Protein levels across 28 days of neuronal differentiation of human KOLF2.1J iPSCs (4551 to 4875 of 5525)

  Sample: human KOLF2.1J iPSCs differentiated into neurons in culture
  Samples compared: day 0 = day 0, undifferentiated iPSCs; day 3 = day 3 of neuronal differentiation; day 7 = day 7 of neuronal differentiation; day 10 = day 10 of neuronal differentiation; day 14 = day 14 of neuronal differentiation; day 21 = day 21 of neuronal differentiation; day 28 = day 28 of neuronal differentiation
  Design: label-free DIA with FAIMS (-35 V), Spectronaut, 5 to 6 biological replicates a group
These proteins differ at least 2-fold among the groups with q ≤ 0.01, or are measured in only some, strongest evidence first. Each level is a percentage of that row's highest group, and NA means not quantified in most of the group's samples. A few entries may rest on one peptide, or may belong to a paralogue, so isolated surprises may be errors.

symbol	name	day 0	day 3	day 7	day 10	day 14	day 21	day 28
RBM45	RNA-binding protein 45	84	100	54	42	40	39	23
PARG	Poly(ADP-ribose) glycohydrolase	73	100	24	43	42	43	46
STARD13	StAR-related lipid transfer protein 13	35	100	NA	NA	NA	NA	NA
RFX5	DNA-binding protein RFX5	54	100	95	56	53	53	35
PURA	Transcriptional activator protein Pur-alpha	46	100	21	31	30	24	NA
HDGFL2	Hepatoma-derived growth factor-related protein 2	78	79	100	67	51	44	49
GPRC5B	G-protein coupled receptor family C group 5 member B	100	39	38	59	43	56	66
BLTP3B	Bridge-like lipid transfer protein family member 3B	81	49	63	82	100	100	92
PMS1	PMS1 protein homolog 1	100	69	36	32	71	80	93
PRKD2	Serine/threonine-protein kinase D2	100	80	62	53	44	41	70
TUBG1	Tubulin gamma-1 chain	76	100	80	65	50	46	43
VPS33A	Vacuolar protein sorting-associated protein 33A	45	68	75	69	79	83	100
INTS3	Integrator complex subunit 3	90	100	62	38	32	29	34
PPID	Peptidyl-prolyl cis-trans isomerase D	100	71	44	55	57	56	61
NR2C2AP	Nuclear receptor 2C2-associated protein	97	23	60	62	91	100	63
MMP23B	Matrix metalloproteinase-23	NA	100	44	NA	NA	NA	NA
PPIL1	Peptidyl-prolyl cis-trans isomerase-like 1	79	79	49	78	100	73	82
IFT122	Intraflagellar transport protein 122 homolog	64	46	37	52	64	73	100
UNC45A	Protein unc-45 homolog A	100	71	26	15	58	57	69
SDR39U1	Epimerase family protein SDR39U1	27	24	36	86	93	100	77
NSMCE1	Non-structural maintenance of chromosomes element 1 homolog	63	100	36	22	21	NA	NA
EEF1AKMT1	EEF1A lysine methyltransferase 1	58	100	29	54	65	81	NA
MFSD14B	Hippocampus abundant transcript-like protein 1	88	100	41	NA	NA	NA	NA
UBN1	Ubinuclein-1	33	46	51	34	26	63	100
C1GALT1	Glycoprotein-N-acetylgalactosamine 3-beta-galactosyltransferase 1	100	35	NA	NA	NA	NA	NA
LRRFIP1	Leucine-rich repeat flightless-interacting protein 1	100	53	28	41	34	36	60
UBE2Z	Ubiquitin-conjugating enzyme E2 Z	80	47	46	54	86	100	98
XRCC1	DNA repair protein XRCC1	90	100	87	59	51	51	44
BORCS5	BLOC-1-related complex subunit 5	35	57	72	100	97	79	83
NUBPL	Iron-sulfur cluster transfer protein NUBPL	66	55	42	45	63	85	100
CHKA	Choline kinase alpha	100	54	34	36	36	45	42
PTCD2	Pentatricopeptide repeat-containing protein 2, mitochondrial	84	100	45	26	45	42	16
ADCY5	Adenylate cyclase type 5	NA	NA	NA	27	35	75	100
TFG	Protein TFG	56	40	47	88	96	100	92
DENND2A	DENN domain-containing protein 2A	22	46	100	80	61	47	51
CFL1	Cofilin-1	24	31	100	47	53	47	75
CDC20	Cell division cycle protein 20 homolog	100	27	NA	NA	NA	NA	NA
USP12	Ubiquitin carboxyl-terminal hydrolase 12	NA	43	45	54	68	87	100
USP44	Ubiquitin carboxyl-terminal hydrolase 44	67	19	29	53	82	29	100
ENPP4	Bis(5'-adenosyl)-triphosphatase ENPP4	40	47	58	100	66	84	85
BAZ1A	Bromodomain adjacent to zinc finger domain protein 1A	20	28	26	23	57	45	100
GSDMD	Gasdermin-D	100	26	12	41	NA	NA	NA
VRK3	Serine/threonine-protein kinase VRK3	74	100	25	NA	NA	NA	NA
MTPN	Myotrophin	37	93	63	86	80	80	100
PTPN12	Tyrosine-protein phosphatase non-receptor type 12	100	47	40	43	42	40	33
SATB1	DNA-binding protein SATB1	100	46	20	NA	NA	NA	NA
CLK3	Dual specificity protein kinase CLK3	35	96	100	41	88	80	63
KIAA2013	Uncharacterized protein KIAA2013	99	100	80	54	46	48	38
METTL15	12S rRNA N(4)-cytidine methyltransferase METTL15	100	85	88	67	74	59	47
CMPK1	UMP-CMP kinase	35	33	49	67	100	84	76
KHNYN	Protein KHNYN	49	100	62	48	44	50	50
MEN1	Menin	90	52	100	70	60	38	NA
ARHGAP44	Rho GTPase-activating protein 44	39	48	49	69	82	91	100
MBD4	Methyl-CpG-binding domain protein 4	100	87	NA	NA	34	27	NA
MBD3	Methyl-CpG-binding domain protein 3	100	51	53	40	32	33	22
MAN1B1	Endoplasmic reticulum mannosyl-oligosaccharide 1,2-alpha-mannosidase	100	65	55	43	68	61	49
GATAD1	GATA zinc finger domain-containing protein 1	100	85	66	52	67	59	43
ADAT2	tRNA-specific adenosine deaminase 2	100	51	33	42	41	37	43
MED25	Mediator of RNA polymerase II transcription subunit 25	100	98	58	64	65	63	46
ATPAF2	ATP synthase mitochondrial F1 complex assembly factor 2	37	54	69	64	60	55	100
ARAF	Serine/threonine-protein kinase A-Raf	100	60	44	40	35	39	32
RIN1	Ras and Rab interactor 1	96	100	39	47	56	55	NA
TRMT61A	tRNA (adenine(58)-N(1))-methyltransferase catalytic subunit TRMT61A	100	87	64	52	38	46	62
SURF2	Surfeit locus protein 2	100	79	48	68	50	41	38
XPO1	Exportin-1	100	87	54	57	50	56	60
JAGN1	Protein jagunal homolog 1	34	53	96	70	67	61	100
CSTB	Cystatin-B	85	31	NA	82	100	79	75
TMEM70	Transmembrane protein 70, mitochondrial	39	51	100	74	82	86	70
DLGAP1	Disks large-associated protein 1	47	NA	39	73	93	72	100
POU3F1	POU domain, class 3, transcription factor 1	36	67	100	77	NA	NA	NA
POM121C	Nuclear envelope pore membrane protein POM 121C	100	81	77	46	45	39	44
NME7	Nucleoside diphosphate kinase homolog 7	100	81	50	40	50	45	31
WTAP	Pre-mRNA-splicing regulator WTAP	100	94	54	39	55	81	47
ZNF286A	Zinc finger protein 286A	83	100	60	24	21	NA	NA
GSPT2	Eukaryotic peptide chain release factor GTP-binding subunit ERF3B	100	69	41	53	58	59	57
IFRD1	Interferon-related developmental regulator 1	68	100	70	76	80	35	76
YIF1B	Protein YIF1	63	44	78	88	90	93	100
SPRYD7	SPRY domain-containing protein 7	43	39	24	61	57	53	100
PYROXD1	Pyridine nucleotide-disulfide oxidoreductase domain-containing protein 1	35	68	86	74	100	92	68
RELA	Transcription factor p65	44	99	87	82	78	97	100
EFS	Embryonal Fyn-associated substrate	NA	100	29	NA	NA	NA	NA
FAM20B	Glycosaminoglycan xylosylkinase	49	100	81	71	62	82	79
ICE2	Little elongation complex subunit 2	100	65	34	17	NA	NA	NA
SLC36A1	Proton-coupled amino acid transporter 1	32	100	83	51	58	64	52
MOB3B	MOB kinase activator 3B	100	34	NA	35	64	64	NA
KLF12	Krueppel-like factor 12	28	93	100	76	65	37	61
PRR11	Proline-rich protein 11	53	24	17	100	NA	91	70
ABCB6	ATP-binding cassette sub-family B member 6	48	100	32	NA	NA	NA	NA
VASN	Vasorin	100	30	NA	NA	NA	NA	NA
ITPA	Inosine triphosphate pyrophosphatase	79	69	46	92	96	100	91
RPP21		41	40	81	100	81	90	79
UBTD1	Ubiquitin domain-containing protein 1	45	31	47	93	100	83	88
C1orf198	Uncharacterized protein C1orf198	52	40	36	77	77	80	100
KCTD17	BTB/POZ domain-containing protein KCTD17	27	100	76	46	24	48	NA
APIP	Methylthioribulose-1-phosphate dehydratase	100	86	48	44	45	51	76
CACNB3	Voltage-dependent L-type calcium channel subunit beta-3	NA	NA	30	69	93	80	100
FOXP2	Forkhead box protein P2	NA	100	33	NA	NA	NA	NA
TARBP2	RISC-loading complex subunit TARBP2	100	75	58	62	58	58	49
NHLH1/NHLH2	Helix-loop-helix protein 1	NA	69	100	43	22	NA	NA
ANKLE2	Ankyrin repeat and LEM domain-containing protein 2	25	14	16	21	73	100	65
IGF2R	Cation-independent mannose-6-phosphate receptor	78	71	100	70	59	59	49
UBE2L6	Ubiquitin/ISG15-conjugating enzyme E2 L6	37	61	87	100	79	60	36
MAGT1	Dolichyl-diphosphooligosaccharide--protein glycosyltransferase subunit MAGT1	91	90	100	48	29	56	55
APOBEC3C	DNA dC->dU-editing enzyme APOBEC-3C	100	29	NA	NA	NA	NA	NA
TMEM184B	Transmembrane protein 184B	NA	48	71	76	78	86	100
CUEDC2	CUE domain-containing protein 2	100	92	39	66	52	45	58
RAD54B	DNA repair and recombination protein RAD54B	100	43	NA	NA	NA	NA	NA
CHGB	Secretogranin-1	NA	NA	38	100	77	77	45
MCPH1	Microcephalin	100	37	NA	NA	NA	NA	NA
HIGD2A	HIG1 domain family member 2A, mitochondrial	58	16	95	46	62	100	30
TMEM51	Transmembrane protein 51	100	31	NA	NA	NA	NA	NA
PGBD1	PiggyBac transposable element-derived protein 1	37	65	100	89	69	85	NA
EMSY	BRCA2-interacting transcriptional repressor EMSY	87	100	99	88	79	63	47
TBC1D12	TBC1 domain family member 12	NA	34	NA	55	66	63	100
ATP5MF	ATP synthase F(0) complex subunit f, mitochondrial	45	35	76	88	93	100	93
USP48	Ubiquitin carboxyl-terminal hydrolase 48	87	100	47	64	56	52	44
GTF2IRD1	General transcription factor II-I repeat domain-containing protein 1	100	90	76	45	35	67	NA
DOK1	Docking protein 1	28	28	32	26	40	100	87
SGSM3	Small G protein signaling modulator 3	26	NA	96	92	46	100	73
CA10	Carbonic anhydrase-related protein 10	NA	NA	NA	NA	45	73	100
BLOC1S3	Biogenesis of lysosome-related organelles complex 1 subunit 3	41	100	33	24	36	25	NA
RAB11FIP5	Rab11 family-interacting protein 5	34	29	39	71	99	100	97
NUMB	Protein numb homolog	100	36	50	43	41	38	65
TXLNA	Alpha-taxilin	100	69	46	49	44	35	63
PPP1R37	Protein phosphatase 1 regulatory subunit 37	44	47	68	92	78	90	100
LRIG2	Leucine-rich repeats and immunoglobulin-like domains protein 2	76	49	87	93	98	100	87
GPRC5C	G-protein coupled receptor family C group 5 member C	88	47	69	79	92	100	90
RNPC3	RNA-binding region-containing protein 3	85	100	81	72	69	60	46
CRELD2	Protein disulfide isomerase CRELD2	100	86	23	25	NA	NA	NA
WIPF3	WAS/WASL-interacting protein family member 3	66	NA	NA	NA	NA	37	100
SAC3D1	SAC3 domain-containing protein 1	100	71	25	56	61	71	58
DYNC1I2	Cytoplasmic dynein 1 intermediate chain 2	50	66	100	94	76	70	76
KIF13A	Kinesin-like protein KIF13A	50	100	53	38	29	26	26
PEX6	Peroxisomal ATPase PEX6	64	51	37	45	53	88	100
DUSP23	Dual specificity protein phosphatase 23	100	34	NA	22	NA	26	NA
NAA30	N-alpha-acetyltransferase 30	100	75	49	66	63	56	61
QSER1	Glutamine and serine rich 1	82	55	23	100	24	14	31
IRS1	Insulin receptor substrate 1	85	54	NA	35	69	76	100
TCEA2	Transcription elongation factor A protein 2	49	100	65	93	86	84	85
MOCS1	Molybdenum cofactor biosynthesis protein 1	69	100	61	31	41	43	NA
BSDC1	BSD domain-containing protein 1	74	47	63	100	89	50	30
ATP5PD	ATP synthase peripheral stalk subunit d, mitochondrial	49	41	68	70	88	100	82
NUAK1	NUAK family SNF1-like kinase 1	35	41	80	100	67	87	76
CHTOP	Chromatin target of PRMT1 protein	71	76	100	48	46	45	52
SLC39A11	Zinc transporter ZIP11	59	100	100	83	82	73	48
COX4I1	Cytochrome c oxidase subunit 4 isoform 1, mitochondrial	55	45	99	78	100	95	95
POLR2M	DNA-directed RNA polymerase II subunit GRINL1A	76	100	64	53	45	45	45
CXXC1	CXXC-type zinc finger protein 1	82	100	76	68	54	48	52
EIF4H	Eukaryotic translation initiation factor 4H	100	61	46	48	45	41	55
OS9	Protein OS-9	86	100	63	33	36	45	63
RRAS2	Ras-related protein R-Ras2	100	53	44	46	41	56	67
ZNF562	Zinc finger protein 562	100	26	NA	NA	NA	NA	NA
STAP2	Signal-transducing adaptor protein 2	100	21	NA	NA	NA	NA	NA
CRIM1	Cysteine-rich motor neuron 1 protein	100	57	69	51	38	43	38
WDR41	WD repeat-containing protein 41	49	70	64	69	77	88	100
FIGNL2	Fidgetin-like protein 2	NA	31	64	100	65	55	NA
CDK13	Cyclin-dependent kinase 13	91	100	68	44	51	48	37
ABHD14B	Putative protein-lysine deacylase ABHD14B	37	100	42	59	59	46	40
NADSYN1	Glutamine-dependent NAD(+) synthetase	88	100	75	53	44	45	34
ZNF511	Zinc finger protein 511	100	70	35	NA	NA	NA	NA
MTCL1	Microtubule cross-linking factor 1	70	100	72	44	27	41	23
CACNG4	Voltage-dependent calcium channel gamma-4 subunit	100	58	46	45	43	45	48
RPP25	Ribonuclease P protein subunit p25	100	57	45	18	23	NA	NA
CLSTN3	Calsyntenin-3	22	17	91	46	53	94	100
SVBP	Small vasohibin-binding protein	51	35	41	100	76	80	62
ATP13A2	Polyamine-transporting ATPase 13A2	57	38	79	93	75	86	100
TIMP3	Metalloproteinase inhibitor 3	100	30	84	31	28	NA	NA
AMD1	S-adenosylmethionine decarboxylase proenzyme	100	26	NA	NA	NA	NA	NA
CDV3	Protein CDV3 homolog	100	45	32	39	36	46	81
PCNX3	Pecanex-like protein 3	30	46	50	36	41	58	100
ASAP3	Arf-GAP with SH3 domain, ANK repeat and PH domain-containing protein 3	100	46	27	57	44	44	53
RPS15A	Small ribosomal subunit protein uS8	51	49	100	29	71	59	66
CD248	Endosialin	23	100	NA	NA	NA	NA	NA
KIF13B	Kinesin-like protein KIF13B	97	100	47	45	35	40	61
GPCPD1	Glycerophosphocholine phosphodiesterase GPCPD1	23	100	56	60	45	33	31
SLTM	SAFB-like transcription modulator	100	64	70	50	47	51	47
ANKRD13B	Ankyrin repeat domain-containing protein 13B	26	28	42	NA	76	100	41
KCNN2	Potassium calcium-activated channel subfamily N member 2	100	NA	44	55	61	43	NA
DCP1B	mRNA-decapping enzyme 1B	100	63	24	37	37	39	32
CLUHP3	Putative protein CLUHP3	90	35	60	67	92	79	100
RAPGEF1	Rap guanine nucleotide exchange factor 1	29	48	46	54	53	83	100
BTF3	Transcription factor BTF3	100	58	49	51	44	44	65
TCF7L2	Transcription factor 7-like 2	99	100	36	NA	NA	NA	NA
ADCY3	Adenylate cyclase type 3	69	60	37	66	84	100	92
TXN	Thioredoxin	33	31	20	59	86	100	52
RPRD1A	Regulation of nuclear pre-mRNA domain-containing protein 1A	100	72	55	54	52	58	49
MKNK2	MAP kinase-interacting serine/threonine-protein kinase 2	100	82	65	52	31	34	NA
ZNF14	Zinc finger protein 14	59	38	47	96	72	100	61
IGF1R	Insulin-like growth factor 1 receptor	34	35	100	92	91	77	58
PLEKHA3	Pleckstrin homology domain-containing family A member 3	38	61	68	96	100	93	NA
NOL12	Nucleolar protein 12	100	25	27	NA	NA	NA	NA
SYNE3	Nesprin-3	NA	100	30	NA	NA	NA	NA
MYL9	Myosin regulatory light polypeptide 9	100	49	NA	NA	NA	NA	NA
SON	Protein SON	86	100	92	61	51	44	44
RHBDL3	Rhomboid-related protein 3	NA	43	100	57	43	41	36
TPM4	Tropomyosin alpha-4 chain	100	91	61	79	50	56	44
BTD	Biotinidase	40	27	68	68	100	75	46
S100PBP	S100P-binding protein	100	26	NA	95	NA	NA	NA
RCBTB2	RCC1 and BTB domain-containing protein 2	41	71	83	90	94	97	100
PDGFRB	Platelet-derived growth factor receptor beta	100	30	NA	NA	NA	NA	NA
RAD51	DNA repair protein RAD51 homolog 1	100	37	NA	NA	NA	NA	NA
SLC2A3	Solute carrier family 2, facilitated glucose transporter member 3	100	49	42	40	38	39	63
SLC27A2	Long-chain fatty acid transport protein 2	100	32	NA	NA	NA	NA	NA
CACTIN	Splicing factor Cactin	100	98	68	53	47	49	44
NDOR1	NADPH-dependent diflavin oxidoreductase 1	100	54	40	38	34	44	53
FAM3C	Protein FAM3C	100	56	53	45	47	60	70
ABCF3	ATP-binding cassette sub-family F member 3	73	100	66	60	45	62	80
GMNN	Geminin	100	38	NA	NA	NA	NA	NA
GID8	Glucose-induced degradation protein 8 homolog	100	71	48	44	24	40	NA
OSBPL3	Oxysterol-binding protein-related protein 3	36	100	60	35	23	23	21
ANKRD44	Serine/threonine-protein phosphatase 6 regulatory ankyrin repeat subunit B	NA	NA	NA	NA	44	77	100
RPL35	Large ribosomal subunit protein uL29	100	48	37	40	42	32	37
PCGF3	Polycomb group RING finger protein 3	38	100	63	66	43	39	NA
NMRAL1	NmrA-like family domain-containing protein 1	100	69	27	43	65	20	24
DACT3	Dapper homolog 3	NA	NA	41	91	100	82	59
NSMF	NMDA receptor synaptonuclear signaling and neuronal migration factor	NA	24	NA	NA	99	100	NA
TTI2	TELO2-interacting protein 2	100	60	32	45	56	49	27
HEBP2	Heme-binding protein 2	46	44	44	80	100	72	61
SNRPD3	Small nuclear ribonucleoprotein Sm D3	76	85	100	59	79	46	33
TRIM21	E3 ubiquitin-protein ligase TRIM21	58	50	76	87	100	87	99
PAOX	Peroxisomal N(1)-acetyl-spermine/spermidine oxidase	67	100	63	53	35	45	38
CGNL1	Cingulin-like protein 1	100	18	70	65	NA	NA	NA
USE1	Vesicle transport protein USE1	62	100	58	80	36	30	NA
LGALS1	Galectin-1	88	100	54	41	26	NA	NA
USF1	Upstream stimulatory factor 1	96	100	81	68	59	52	45
USP13	Ubiquitin carboxyl-terminal hydrolase 13	74	100	44	68	88	83	74
INTS12	Integrator complex subunit 12	84	100	75	NA	NA	29	NA
USP25	Ubiquitin carboxyl-terminal hydrolase 25	100	41	24	43	28	40	41
APRT	Adenine phosphoribosyltransferase	100	82	43	52	64	50	58
EML5	Echinoderm microtubule-associated protein-like 5	88	89	44	41	33	100	63
LENG9	Leukocyte receptor cluster member 9	57	NA	44	97	100	66	64
KLHL9	Kelch-like protein 9	36	53	56	100	70	74	52
SH2D4A	SH2 domain-containing protein 4A	100	36	NA	NA	NA	NA	NA
SLC35A2	UDP-galactose translocator	100	43	41	47	54	52	42
HS6ST2	Heparan-sulfate 6-O-sulfotransferase 2	40	NA	NA	NA	59	74	100
MINPP1	Multiple inositol polyphosphate phosphatase 1	73	83	100	88	74	70	50
UBAC1	Ubiquitin-associated domain-containing protein 1	100	48	NA	36	56	47	50
OVCA2	Esterase OVCA2	100	94	46	72	87	81	72
SPATA2	Spermatogenesis-associated protein 2	49	36	49	59	100	98	53
STK4	Serine/threonine-protein kinase 4	64	58	48	70	98	100	92
FBXO44	F-box only protein 44	27	18	24	51	53	67	100
ZFP64	Zinc finger protein 64	47	70	100	66	45	52	45
STAG2	Cohesin subunit SA-2	78	100	45	38	30	53	38
SIGIRR	Single Ig IL-1-related receptor	100	NA	NA	NA	34	NA	NA
KLHL12	Kelch-like protein 12	100	67	43	43	52	37	NA
PNISR	Arginine/serine-rich protein PNISR	100	76	81	96	90	66	48
PEPD	Xaa-Pro dipeptidase	65	100	61	64	77	62	41
ECE1	Endothelin-converting enzyme 1	100	85	84	47	37	48	45
BRD3	Bromodomain-containing protein 3	64	98	100	69	58	54	48
ZBTB43	Zinc finger and BTB domain-containing protein 43	100	90	57	29	NA	NA	NA
RCHY1	RING finger and CHY zinc finger domain-containing protein 1	66	27	41	29	45	37	100
LMTK2	Serine/threonine-protein kinase LMTK2	100	41	71	91	76	66	97
CEP120	Centrosomal protein of 120 kDa	25	100	NA	NA	NA	NA	NA
RAD54L2	Helicase ARIP4	52	100	67	60	48	43	40
ADAMTS19	A disintegrin and metalloproteinase with thrombospondin motifs 19	34	100	24	69	45	50	NA
PYCARD	Apoptosis-associated speck-like protein containing a CARD	25	56	NA	NA	NA	NA	100
GALT	Galactose-1-phosphate uridylyltransferase	64	65	69	100	95	68	48
AMER1	APC membrane recruitment protein 1	100	28	NA	NA	NA	NA	NA
UNKL	Unk like zinc finger	NA	36	66	100	63	62	81
PFDN2	Prefoldin subunit 2	47	68	76	99	97	100	85
MTHFD2	Bifunctional methylenetetrahydrofolate dehydrogenase/cyclohydrolase, mitochondrial	83	71	100	92	81	41	49
SLC7A1	High affinity cationic amino acid transporter 1	80	36	100	96	76	76	85
RBM15	RNA-binding protein 15	81	100	82	65	59	56	48
STUM	Protein stum homolog	NA	NA	41	99	100	71	53
GCFC2	Intron Large complex component GCFC2	82	94	45	61	100	39	29
GPR162	Probable G-protein coupled receptor 162	NA	NA	81	100	83	49	NA
UBE2I	SUMO-conjugating enzyme UBC9	67	59	100	70	79	50	21
RP2	Protein XRP2	43	68	100	80	80	62	98
PQBP1	Polyglutamine-binding protein 1	100	63	63	56	43	33	57
OSGEPL1	tRNA N6-adenosine threonylcarbamoyltransferase, mitochondrial	42	72	99	98	72	100	88
SYNJ2BP	Synaptojanin-2-binding protein	100	44	67	33	52	37	NA
ZNF267	Zinc finger protein 267	18	100	NA	NA	NA	NA	NA
LYPLAL1	Lysophospholipase-like protein 1	80	100	62	65	48	46	30
ARPC3	Actin-related protein 2/3 complex subunit 3	38	32	72	67	100	78	NA
DYNC1I1	Cytoplasmic dynein 1 intermediate chain 1	NA	28	45	20	35	33	100
NDUFA13	NADH dehydrogenase [ubiquinone] 1 alpha subcomplex subunit 13	52	50	98	85	93	100	87
DHX35	Probable ATP-dependent RNA helicase DHX35	81	100	76	59	58	66	37
FOXO4	Forkhead box protein O4	100	31	55	45	NA	NA	NA
ZNF154	Zinc finger protein 154	NA	18	100	35	NA	NA	NA
CXorf38	Uncharacterized protein CXorf38	100	58	45	NA	NA	NA	NA
GABARAP	Gamma-aminobutyric acid receptor-associated protein	27	NA	NA	100	78	62	NA
DAB1	Disabled homolog 1	100	37	NA	NA	41	NA	NA
STK35	Serine/threonine-protein kinase 35	100	58	37	NA	NA	NA	NA
FAM162A	Protein FAM162A	100	54	NA	NA	NA	NA	NA
CDIPT	CDP-diacylglycerol--inositol 3-phosphatidyltransferase	20	22	100	58	85	85	41
GPR155	Lysosomal cholesterol signaling protein	NA	29	100	87	50	55	NA
PKNOX1	Homeobox protein PKNOX1	100	33	NA	NA	NA	NA	NA
MAP3K7	Mitogen-activated protein kinase kinase kinase 7	100	50	41	59	69	64	62
CNTROB	Centrobin	20	68	35	34	NA	NA	100
ZNF639	Zinc finger protein 639	100	94	64	55	41	NA	NA
ASXL2	Putative Polycomb group protein ASXL2	54	100	34	NA	NA	NA	NA
HSPA1L	Heat shock 70 kDa protein 1-like	28	44	61	77	75	100	87
SLC31A1	High affinity copper uptake protein 1	74	53	100	33	42	36	NA
ILRUN	Protein ILRUN	100	71	27	34	44	NA	NA
FAM219B	Protein FAM219B	46	32	67	100	71	74	43
GEMIN2	Gem-associated protein 2	100	72	18	51	52	NA	NA
FBXW8	F-box/WD repeat-containing protein 8	20	41	97	43	63	100	22
GGA1	ADP-ribosylation factor-binding protein GGA1	48	56	73	100	93	89	98
AP5M1	AP-5 complex subunit mu-1	100	94	67	66	46	69	62
ZDHHC20	Palmitoyltransferase ZDHHC20	100	32	NA	NA	NA	NA	NA
SLF1	SMC5-SMC6 complex localization factor protein 1	100	85	NA	33	NA	NA	NA
MLF2	Myeloid leukemia factor 2	100	61	85	90	91	76	46
SLC27A1	Long-chain fatty acid transport protein 1	38	75	91	79	100	80	59
RHOBTB3	Rho-related BTB domain-containing protein 3	21	100	NA	NA	NA	51	NA
SUPT4H1	Transcription elongation factor SPT4	94	100	66	94	73	64	38
FTSJ1	tRNA (cytidine(32)/guanosine(34)-2'-O)-methyltransferase	100	43	48	32	45	43	51
BCL7C	B-cell CLL/lymphoma 7 protein family member C	100	54	61	58	41	33	85
PPM1F	Protein phosphatase 1F	48	79	69	86	96	100	94
MYH1	Myosin-1	100	48	42	50	50	42	74
ODF2	Outer dense fiber protein 2	47	96	100	69	45	53	51
SNAP23	Synaptosomal-associated protein 23	100	34	NA	NA	NA	NA	NA
SREBF1	Sterol regulatory element-binding protein 1	100	29	NA	NA	NA	NA	NA
CELF1	CUGBP Elav-like family member 1	100	98	84	63	58	56	38
BRD2	Bromodomain-containing protein 2	100	85	57	51	55	55	43
PFKFB2	6-phosphofructo-2-kinase/fructose-2,6-bisphosphatase 2	100	59	51	26	47	56	53
ANKRD52	Serine/threonine-protein phosphatase 6 regulatory ankyrin repeat subunit C	100	64	35	27	NA	47	NA
LCOR		64	100	65	74	33	26	35
ANKS1A	Ankyrin repeat and SAM domain-containing protein 1A	46	47	75	82	84	82	100
SNX15	Sorting nexin-15	37	54	49	71	84	90	100
DGKZ	Diacylglycerol kinase zeta	63	100	43	42	51	38	51
CCNA2	Cyclin-A2	100	38	NA	NA	NA	NA	NA
DHTKD1	2-oxoadipate dehydrogenase complex component E1	61	80	80	100	34	57	39
ZDHHC4	Palmitoyltransferase ZDHHC4	47	54	100	74	67	82	68
ARL10	ADP-ribosylation factor-like protein 10	NA	NA	44	58	86	91	100
ARRB2	Beta-arrestin-2	42	71	93	100	88	91	67